Title: Polar metabolites in human K562 cells over eight days in low-folate medium

K562 is a human chronic myeloid leukaemia cell line with erythroid features, often used to model red-cell progenitors. The cells were moved from medium with 2,000 nM folic acid to medium with 100 nM for one to eight days; cells kept in 2,000 nM throughout serve as the baseline. Folate carries one-carbon units for two formyl-transfer steps of de novo purine synthesis (after GAR and after AICAR) and for thymidylate synthase, which converts dUMP to dTMP. All cultures were staggered so they were harvested on the same day.

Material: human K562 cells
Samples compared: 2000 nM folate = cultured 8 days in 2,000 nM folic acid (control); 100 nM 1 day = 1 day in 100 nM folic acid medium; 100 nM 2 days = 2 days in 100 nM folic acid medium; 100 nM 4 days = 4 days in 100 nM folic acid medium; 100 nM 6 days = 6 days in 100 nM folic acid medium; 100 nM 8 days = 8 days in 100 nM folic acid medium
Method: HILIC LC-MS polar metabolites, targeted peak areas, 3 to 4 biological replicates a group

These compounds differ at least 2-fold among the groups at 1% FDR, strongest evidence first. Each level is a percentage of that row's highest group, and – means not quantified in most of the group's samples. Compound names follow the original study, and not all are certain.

Name,2000 nM folate,100 nM 1 day,100 nM 2 days,100 nM 4 days,100 nM 6 days,100 nM 8 days
Phosphoethanolamine,3,3,5,20,66,100
dUMP,1,<1,2,32,100,63
Glycineamide ribonucleotide,8,18,59,87,99,100
Phosphocholine,100,99,81,30,17,13
AICAR,13,41,100,68,39,29
N-Acetylserine,100,90,74,29,20,17
Ribose 1-phosphate,17,25,94,100,99,99
Creatine,22,23,25,57,93,100
6-Phosphogluconic acid,95,100,46,40,20,18
N-Acetylglutamine,100,100,96,49,27,26
Phosphocreatine,30,33,35,71,97,100
CAR 4:0,100,95,76,40,30,15
Glycerophosphocholine,100,80,35,36,39,48
Glycerol 3-phosphate,38,40,24,28,51,100
CAR 5:0,37,41,59,100,74,58
Lactic acid,100,64,33,28,45,41
N-Acetylaspartic acid,31,41,58,83,96,100
dATP,95,100,52,37,29,26
Betaine,40,47,82,100,74,89
Dihydroxyacetone phosphate,100,89,41,34,38,60
5'-Methylthioadenosine,100,92,69,58,50,39
CAR 3:0,79,94,100,94,55,31
Glycine,70,57,46,71,85,100
ATP,100,93,64,51,42,40
Phosphoserine,51,50,100,77,48,38
cis-Aconitic acid,52,76,94,100,49,38
CDP,97,84,100,58,50,38
Citric acid,61,76,93,100,43,41
CTP,91,100,96,74,44,41
UTP,73,84,100,80,51,44
dCTP,76,58,35,78,100,62
3-Methyl-2-oxopentanoic acid,100,71,43,55,65,39
NADP+,92,48,46,100,68,77
UMP,100,92,87,40,56,64
NADH,40,59,58,56,79,100
Sarcosine,58,60,47,75,91,100
Alanine,53,53,49,65,81,100

The substrates of folate-dependent enzymes build up: glycineamide ribonucleotide climbs steadily to its highest level at eight days, AICAR peaks at two days, and dUMP rises sharply to a maximum at six days. ATP and dATP fall over the same period, as expected when purine synthesis is limited. Phosphocholine falls while phosphoethanolamine rises, and creatine and phosphocreatine also increase with longer depletion.